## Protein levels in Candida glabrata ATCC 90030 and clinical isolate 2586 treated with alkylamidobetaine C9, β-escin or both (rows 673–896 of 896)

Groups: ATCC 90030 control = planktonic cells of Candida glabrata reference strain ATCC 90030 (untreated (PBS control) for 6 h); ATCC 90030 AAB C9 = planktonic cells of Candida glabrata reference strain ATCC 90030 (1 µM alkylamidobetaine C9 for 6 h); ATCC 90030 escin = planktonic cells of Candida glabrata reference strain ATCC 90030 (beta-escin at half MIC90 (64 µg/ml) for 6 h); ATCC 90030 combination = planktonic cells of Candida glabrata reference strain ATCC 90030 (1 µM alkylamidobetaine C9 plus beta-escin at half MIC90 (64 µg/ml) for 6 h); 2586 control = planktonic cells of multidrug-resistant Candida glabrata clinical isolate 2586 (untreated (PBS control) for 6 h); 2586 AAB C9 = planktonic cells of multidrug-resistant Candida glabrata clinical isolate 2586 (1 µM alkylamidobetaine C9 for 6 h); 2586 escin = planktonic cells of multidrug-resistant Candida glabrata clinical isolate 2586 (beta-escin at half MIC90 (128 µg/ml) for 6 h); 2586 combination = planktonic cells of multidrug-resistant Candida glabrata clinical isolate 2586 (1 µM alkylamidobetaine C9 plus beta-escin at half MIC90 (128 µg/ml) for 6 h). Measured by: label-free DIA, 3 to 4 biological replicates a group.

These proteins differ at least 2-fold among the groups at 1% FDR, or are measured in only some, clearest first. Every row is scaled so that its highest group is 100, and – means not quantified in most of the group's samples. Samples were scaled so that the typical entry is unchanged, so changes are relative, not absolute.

symbol	protein	ATCC 90030 control	ATCC 90030 AAB C9	ATCC 90030 escin	ATCC 90030 combination	2586 control	2586 AAB C9	2586 escin	2586 combination
PSY4	Serine/threonine-protein phosphatase 4 regulatory subunit 2	68	65	55	100	59	49	54	58
FYV6	Protein FYV6	59	52	52	46	73	81	96	100
CAGL0F01881g	Uncharacterized protein	88	95	100	95	54	52	60	45
CAGL0A03564g	RIC1 C-terminal alpha solenoid region domain-containing protein	59	52	47	54	90	79	83	100
PMU1	Phosphomutase PMU1	70	81	100	56	45	54	50	41
CAGL0M07568g	E2 ubiquitin-conjugating enzyme	81	97	100	77	48	60	54	44
CAGL0E03179g	Protein PTI1	83	94	100	99	59	68	41	48
CAGL0J10582g	Protein PSP2	60	66	48	70	81	92	77	100
CAGL0M07001g	Late endosomal/lysosomal adaptor and MAPK and MTOR activator 5	86	98	100	76	42	60	36	32
CAGL0E04708g	Lipase 2	100	84	86	92	51	55	48	55
CAGL0L02827g	Tyrosine-protein phosphatase 2	58	46	41	45	100	88	85	88
PPH3	Serine/threonine-protein phosphatase 4 catalytic subunit	96	95	98	100	62	70	50	48
CAGL0J10296g	J domain-containing protein APJ1	45	54	50	68	95	82	83	100
CAGL0I04576g	Anaphase-promoting complex subunit 11	77	77	100	81	55	42	50	48
CAGL0L12936g	Mitochondrial import receptor subunit TOM70	89	100	98	91	54	63	49	58
CAGL0C04697g	Manganese/iron superoxide dismutase C-terminal domain-containing protein	69	100	79	86	51	69	41	49
CAGL0M05599g	glucan endo-1,3-beta-D-glucosidase	81	83	100	80	42	54	42	39
CAGL0H06787g	acetyl-CoA C-acyltransferase	43	56	56	45	88	100	62	68
CAGL0A00165g	Uncharacterized protein	100	75	97	74	50	38	43	47
CAGL0A03168g	Uncharacterized protein	73	79	100	50	50	56	46	44
CAGL0B01331g	mRNA-decapping enzyme subunit 1	91	94	100	76	44	62	48	45
CAGL0C01435g	Ribosomal protein	70	66	100	78	55	33	50	46
CAGL0K03795g	RNA helicase	60	53	50	63	100	79	98	84
CAGL0I09900g	RRM domain-containing protein	85	100	93	78	47	52	55	57
CAGL0F06853g	Uncharacterized protein	61	57	49	63	100	79	87	100
CAGL0J10538g	YMC020W-like alpha/beta hydrolase domain-containing protein	50	37	46	47	83	88	87	100
CAGL0M08734g	FAS1 domain-containing protein CAGL0M08734g	59	57	64	48	71	100	88	87
CAGL0E03542g	Protein SPA2	95	80	84	100	69	47	64	61
CAGL0F04829g	SH3 domain-containing protein	74	85	100	61	58	71	41	37
CRZ1	C2H2-type domain-containing protein	80	85	100	96	52	49	51	43
ECM33	Cell wall protein ECM33	90	74	100	79	43	50	49	43
CAGL0I07469g	2'-phosphotransferase	50	67	43	62	73	92	78	100
CAGL0E06270g	Transcription elongation factor 1 homolog	80	82	99	100	45	46	49	48
KRE9	Cell wall synthesis protein KRE9	85	96	96	100	68	73	44	49
CAGL0K11572g	CS domain-containing protein	65	69	100	80	44	50	41	44
CAGL0D01364g	Uncharacterized protein	87	84	100	82	49	53	55	49
CAGL0K01947g	CCHC-type domain-containing protein	71	72	100	100	36	42	34	42
CAGL0D02464g	SAC domain-containing protein	93	92	100	66	38	41	46	45
CAGL0I10670g	CCAAT-binding factor domain-containing protein	60	49	39	66	94	100	79	78
CAGL0C02387g	Uncharacterized protein	72	80	100	83	37	56	37	39
SCW4	Family 17 glucosidase SCW4	74	74	100	83	40	49	39	39
CBP4	Assembly factor CBP4	95	76	100	82	56	50	51	47
CAGL0G09361g	Pyruvate dehydrogenase complex protein X component, mitochondrial	91	82	100	89	44	53	50	45
CAGL0M01452g	FYVE-type domain-containing protein	73	65	46	85	100	67	98	97
CAGL0A02508g	Vacuolar amino acid transporter YPQ2	100	65	77	94	39	41	47	33
PXA2	ABC transporter domain-containing protein	64	36	42	42	68	74	100	83
GUA1	GMP synthase [glutamine-hydrolyzing]	44	62	41	54	71	100	75	86
CAGL0F02585g	Inosine/uridine-preferring nucleoside hydrolase domain-containing protein	61	58	40	58	100	82	92	87
SDA1	Protein SDA1	52	41	48	47	100	66	90	70
CAGL0C04609g	Ubiquitin carboxyl-terminal hydrolase	80	100	99	74	66	92	55	45
TIR1	Cold shock-induced protein TIR1	68	49	100	41	68	56	75	43
CAGL0L09845g	Uncharacterized protein	81	76	78	100	60	32	62	50
GAT1	GATA-type domain-containing protein	49	45	56	67	100	40	74	35
CAGL0H08998g	PHO85 cyclin-8	82	71	100	69	50	40	52	38
CAGL0D01892g	Aspartate aminotransferase	50	62	58	52	71	100	67	92
SHU2	Suppressor of hydroxyurea sensitivity protein 2	82	98	82	100	51	46	50	38
CAGL0J03806g	Uncharacterized protein	77	87	100	74	55	62	49	52
PEX14	Peroxisomal membrane protein PEX14	89	87	100	94	61	64	49	52
ATP7	ATP synthase subunit d, mitochondrial	46	73	78	43	83	100	64	79
CAGL0J09108g	RING-type E3 ubiquitin transferase	53	43	49	53	100	88	78	89
MET15	Homocysteine/cysteine synthase	47	73	44	67	68	95	72	100
UBC6	Ubiquitin-conjugating enzyme E2 6	57	45	52	50	100	69	98	69
CAGL0M09757g	Uncharacterized protein	94	98	63	100	66	45	52	53
CAGL0E03960g	RRM domain-containing protein	92	91	90	100	45	52	55	63
CAGL0G03685g	Uncharacterized protein	72	66	100	78	36	42	38	35
MLS1	Malate synthase	54	60	45	51	58	100	63	84
PWP6	PA14 domain-containing protein	46	54	100	51	43	63	36	38
CAGL0M02167g	Uncharacterized protein	100	83	99	74	51	–	46	–
RPL43	Large ribosomal subunit protein eL43	55	74	57	47	76	80	86	100
DOS1	BSD domain-containing protein	78	82	100	95	47	53	47	51
CAGL0J02618g	Uncharacterized protein	74	58	100	72	35	43	40	39
CAGL0I02882g	Maf-like protein	79	87	100	83	64	71	40	52
CAGL0J11836g	Carnitine O-acetyltransferase, mitochondrial	58	63	49	59	76	92	75	100
PEX13	Peroxisomal membrane protein PEX13	61	43	41	68	90	94	92	100
CAGL0J07678g	SUI1 domain-containing protein	67	64	100	70	45	46	48	39
EFG2	HTH APSES-type domain-containing protein	49	66	44	66	91	100	45	97
SEC131	Protein transport protein SEC13-1	82	93	100	76	44	66	53	56
CAGL0G01100g	6-phosphofructo-2-kinase domain-containing protein	62	60	47	69	86	97	76	100
CAGL0H03641g	Pdp3-interacting factor 1	75	81	100	74	54	54	49	52
RLM1	MADS-box domain-containing protein	90	92	100	93	43	61	53	47
CAGL0A04037g	Uncharacterized protein	80	85	100	91	47	59	52	49
CAGL0K09790g	Adenylyl cyclase-associated protein	91	99	100	92	47	58	46	57
CAGL0M07590g	Copper-fist domain-containing protein	51	57	47	66	85	81	90	100
CAGL0E06160g	t-SNARE coiled-coil homology domain-containing protein	86	62	100	57	60	52	58	42
GAS5	1,3-beta-glucanosyltransferase	89	63	100	82	50	53	50	40
CAGL0I01276g	Trans-sulfuration enzyme	83	100	72	73	36	56	39	57
CAGL0K01507g	G protein-coupled receptor GPR1	100	61	90	79	69	43	59	38
STE11	Serine/threonine-protein kinase STE11	54	63	49	63	74	88	81	100
RPB9	DNA-directed RNA polymerase II subunit RPB9	81	75	100	72	42	50	53	41
CCC1	Protein CCC1	59	35	49	53	77	72	100	72
PFY1	Profilin	87	87	100	81	48	55	51	60
TUB2	Tubulin beta chain	89	100	99	98	46	83	50	60
DBP7	ATP-dependent RNA helicase DBP7	59	54	49	61	78	80	100	91
CAGL0M02409g	Ribosome biogenesis protein NOP53	59	66	49	68	100	82	97	94
DHH1	ATP-dependent RNA helicase DHH1	57	65	49	75	75	100	73	100
BMT7	Beta-mannosyltransferase 1	36	35	44	38	100	62	89	82
CAGL0L06116g	2-hydroxyacid dehydrogenase	55	58	43	63	93	89	89	100
CAGL0I10604g	Uncharacterized protein	83	93	100	100	50	54	41	47
VPS34	Phosphatidylinositol 3-kinase VPS34	55	35	52	40	100	92	79	82
CAGL0L06468g	F-box domain-containing protein	57	52	38	67	100	67	66	86
CAGL0K09746g	Uncharacterized protein	73	67	100	84	47	43	53	40
IDH2	Isocitrate dehydrogenase	52	70	54	49	74	100	89	100
CAGL0M08118g	YL17	59	69	49	58	78	94	92	100
YHB1	nitric oxide dioxygenase	49	80	58	62	68	99	70	100
CAGL0K03135g	Small ribosomal subunit protein uS10	48	77	67	50	89	84	100	98
SLN1	histidine kinase	96	70	100	76	71	50	69	48
CAGL0I04004g	Uncharacterized protein	55	42	40	59	86	79	92	100
CAGL0K01441g	U1-type domain-containing protein	60	60	48	63	94	78	97	100
GAR1	H/ACA ribonucleoprotein complex subunit GAR1	92	97	100	96	72	81	45	55
JJJ1	Negative regulator of PDR1-mediated fluconazole resistance JJJ1	95	83	100	100	77	47	55	56
CAGL0J03388g	CCHC-type domain-containing protein	53	58	38	68	100	84	96	93
DUN1	DNA damage response protein kinase DUN1	94	99	100	92	69	71	48	60
CAGL0M08162g	Protein CASP	70	69	100	74	47	51	50	41
CAGL0K01881g	E3 ubiquitin-protein ligase complex SLX5-SLX8 subunit SLX5	85	86	96	100	56	47	54	46
RPL3	Large ribosomal subunit protein uL3	52	54	46	56	78	76	89	100
POL2	DNA polymerase epsilon catalytic subunit A	100	85	85	77	55	49	59	57
CAGL0G00396g	Uncharacterized protein	67	67	90	100	41	45	41	46
CAGL0I06985g	Fe repressor of activation 2	81	88	100	98	56	51	46	58
CAGL0I07183g	HSF-type DNA-binding domain-containing protein	43	51	48	54	100	82	98	77
CAGL0I07029g	Kinesin-like protein	87	100	82	85	54	48	61	50
CAGL0L09020g	Vacuolar-sorting protein SNF8	83	95	100	81	43	48	45	57
CAGL0E02607g	GTP-binding protein YPT7	83	77	100	76	59	54	53	46
CAGL0F08987g	V-type proton ATPase subunit G	73	75	100	75	43	60	45	43
RCN2	Calcipressin-like protein	81	95	100	88	74	68	49	59
SET1	Histone-lysine N-methyltransferase, H3 lysine-4 specific	55	53	45	69	100	64	100	85
HSP60	Heat shock protein 60, mitochondrial	74	82	100	74	51	57	47	49
CWP1.1	Cell wall protein CWP1	95	70	100	58	73	42	67	43
CAGL0M05665g	Protease B inhibitor 2	80	100	96	88	84	73	42	59
CAGL0M07986g	Mitochondrial protein PET191	68	72	100	85	42	49	43	44
CAGL0G05544g	Uncharacterized protein	53	58	52	45	80	100	61	97
CAGL0B05049g	ATP-dependent helicase IRC20	59	44	38	60	79	76	100	89
CAGL0E03806g	ENTH domain-containing protein	73	66	48	81	81	88	88	100
RPS29	Small ribosomal subunit protein uS14	58	67	73	50	75	100	93	92
CAGL0G03333g	Regulator of Ty1 transposition protein 105	77	77	100	84	51	46	49	42
CAGL0J11682g	Mitochondrial intermembrane space cysteine motif-containing protein MIX17	78	88	100	99	46	53	46	50
SEC28	Coatomer subunit epsilon	96	96	100	88	47	60	56	55
CAGL0I05610g	Uncharacterized protein	69	75	100	62	45	44	61	56
CAGL0I05544g	DNA repair protein RAD51 homolog	93	96	96	100	44	68	54	58
CAGL0M07139g	Lunapark zinc ribbon domain-containing protein	92	65	100	74	70	49	51	40
PGI1	Glucose-6-phosphate isomerase	52	63	45	57	59	100	70	96
SDT1	Suppressor of disruption of TFIIS	39	56	50	49	77	59	100	65
FLC2	ML-like domain-containing protein	97	72	100	83	84	43	54	43
CAGL0I04400g	RNA polymerase Rpb4/RPC9 core domain-containing protein	80	85	100	89	57	63	49	62
YPS9	Peptidase A1 domain-containing protein	50	57	62	49	82	100	96	92
CAGL0H06523g	Pantoate--beta-alanine ligase	50	71	65	46	61	100	68	88
CAGL0E02321g	Lysophospholipase	72	81	100	76	51	53	51	47
CAGL0B02189g	Importin N-terminal domain-containing protein	71	50	42	66	100	82	80	84
CAGL0J10758g	Glutamine-dependent NAD(+) synthetase	67	60	49	60	96	89	92	100
PEX4	Ubiquitin-conjugating enzyme E2-21 kDa	63	100	95	71	40	75	61	64
CAGL0C03740g	Transcriptional regulator MIT1	66	100	63	91	55	49	44	43
CAGL0K00451g	Proteasome assembly chaperone 2	64	100	78	72	44	70	47	49
TRR1	Thioredoxin reductase	87	100	100	92	71	78	45	60
STR3	Cystathionine beta-lyase	63	52	44	69	100	96	98	94
CAGL0F09009g	HIT-type domain-containing protein	56	48	45	68	100	61	90	86
CAGL0K00385g	Uncharacterized protein	81	66	76	100	55	49	54	54
CAGL0M03619g	tRNA pseudouridine(55) synthase	84	92	100	92	71	73	48	55
MSH2	DNA mismatch repair protein MSH2	98	88	100	76	48	48	47	44
CAGL0L08140g	Beige protein homolog 1	68	42	48	53	79	83	100	92
CAGL0F05159g	Vps72/YL1 C-terminal domain-containing protein	81	84	91	100	51	48	52	48
CAGL0G09537g	Uncharacterized protein	66	95	100	68	–	–	–	–
HXK2	Phosphotransferase	75	100	79	87	44	50	45	51
CAGL0F07073g	Small ribosomal subunit protein uS5	55	75	47	59	88	96	81	100
HLP	Protein MAM3	80	76	100	76	64	60	58	48
CAGL0H03685g	H/ACA ribonucleoprotein complex subunit CBF5	61	57	50	60	99	100	95	99
PLB1	Lysophospholipase 1	54	51	65	43	66	100	78	69
PHO23	Chromatin modification-related protein	70	89	60	100	53	63	46	56
IBD2	Protein IBD2	76	95	100	73	47	64	44	47
CAGL0K10516g	MICOS complex subunit MIC19	77	68	100	81	54	57	55	43
CAGL0D01540g	Uncharacterized protein	54	71	60	47	68	100	80	88
CAGL0K10906g	60S ribosomal protein L36	53	73	47	52	82	80	94	100
RBX1	RING-type domain-containing protein	69	65	100	58	57	48	55	47
CAGL0C03025g	Uncharacterized protein	76	83	88	100	46	56	55	62
CAGL0E06006g	Cation efflux protein transmembrane domain-containing protein	70	44	48	65	89	71	98	100
HAP2	Transcriptional activator HAP2	74	90	73	100	41	51	44	53
CAGL0G07062g	YMC020W-like alpha/beta hydrolase domain-containing protein	58	58	45	67	99	78	80	100
RIM101	pH-response transcription factor pacC/RIM101	49	48	48	60	95	71	97	100
CAGL0I08767g	LSO1/LSO2 domain-containing protein	58	60	49	53	89	69	95	100
PEP12	t-SNARE coiled-coil homology domain-containing protein	92	79	100	80	85	43	62	54
CAGL0L04202g	Nicotinamide riboside kinase	92	100	90	94	52	48	51	59
CAGL0C05203g	MHD domain-containing protein	60	57	50	58	84	82	92	100
CIR1	Probable electron transfer flavoprotein subunit beta	73	92	100	64	56	69	42	49
CAGL0G00330g	Pre-mRNA-splicing factor CWC22	55	61	42	68	71	100	72	92
CAGL0F02453g	Rho-GAP domain-containing protein	91	74	91	100	76	48	76	59
ABP1	Actin-binding protein	77	81	100	91	50	58	54	51
PRO3	Pyrroline-5-carboxylate reductase	45	58	45	53	63	100	71	94
CAGL0G02563g	Ubiquitin carboxyl-terminal hydrolase	–	–	–	45	60	58	91	100
TPS1	Trehalose-6-phosphate synthase	55	58	47	61	84	100	75	95
IDH1	Isocitrate dehydrogenase	45	69	43	52	50	100	64	88
FYV8	Protein FYV8	78	83	100	80	52	58	58	47
CAGL0I06424g	Pyridoxamine 5'-phosphate oxidase N-terminal domain-containing protein	85	100	97	99	85	81	45	65
CAGL0K10846g	Nudix hydrolase domain-containing protein	60	66	56	50	84	100	93	88
CAGL0E05984g	Uncharacterized protein	91	78	100	80	69	58	48	81
DIF1	Damage-regulated import facilitator 1	78	80	100	45	99	89	50	49
CAGL0A02387g	Manganese/iron superoxide dismutase C-terminal domain-containing protein	87	100	93	90	45	76	57	63
PLB2	Lysophospholipase 2	70	65	100	65	45	58	53	44
CAGL0L11220g	THO complex subunit MFT1	75	84	100	86	46	62	53	48
CAGL0F06127g	GAF domain-containing protein	96	89	100	90	60	64	49	51
CAGL0K02409g	ATP synthase subunit g, mitochondrial	68	45	59	53	70	58	100	85
CAGL0M10329g	Small ribosomal subunit protein bS6m	100	66	95	79	55	48	61	52
SEC14	SEC14 cytosolic factor	76	98	100	85	47	73	49	61
CAGL0L03542g	Large ribosomal subunit protein bL21m	87	100	97	97	47	58	50	63
CAGL0H02497g	Uncharacterized protein	51	62	50	59	100	78	91	89
CAGL0L11968g	Checkpoint protein RAD24-like helical bundle domain-containing protein	72	59	49	76	99	68	92	100
CAGL0M06017g	Prephenate dehydrogenase	53	58	48	61	78	84	81	100
CAGL0G07271g	thioredoxin-dependent peroxiredoxin	83	100	100	88	49	73	51	63
CAGL0A00297g	J domain-containing protein	81	94	100	76	49	66	52	49
CAGL0E03311g	GTP-binding protein	93	99	100	97	48	69	46	52
PPH21	Serine/threonine-protein phosphatase	84	86	100	93	80	70	47	58
CKA1	Casein kinase II subunit alpha	74	62	48	75	99	98	91	100
CAGL0K08074g	Pre-mRNA-splicing factor RDS3	50	51	51	48	100	75	95	74
CAGL0J00495g	Ethionine resistance-conferring protein 1	86	74	100	69	56	61	57	46
CAGL0G07513g	Protein ATP12, mitochondrial	81	100	91	86	48	62	52	61
YBT1	Pleiotropic ABC efflux transporter of multiple drugs YBT1	64	50	67	46	50	55	100	65
MIF2	CENP-C homolog	83	81	83	100	68	46	69	61
CAGL0K08558g	glutamine--fructose-6-phosphate transaminase (isomerizing)	55	61	48	60	66	88	76	100
YAP7	BZIP domain-containing protein	49	57	58	59	100	97	92	87
CAGL0D00440g	mRNA transport regulator MTR2	52	79	67	48	72	96	100	91
CAGL0L10604g	t-SNARE coiled-coil homology domain-containing protein	87	70	100	60	50	52	53	49
CAGL0G01782g	Pre-rRNA-processing protein FHL1	78	67	100	89	52	50	56	50
CAGL0I01804g	Large ribosomal subunit protein uL6m	71	74	100	52	49	55	49	48
CAGL0J09900g	Mitochondrial outer membrane protein porin 1	66	80	100	62	66	96	49	53
CAGL0C02497g	Sm protein B	67	84	49	51	78	92	100	86
RPL9B	L8	57	76	50	62	61	100	80	99
AWP3b	Adhesin AWP3b	68	–	100	65	–	–	–	–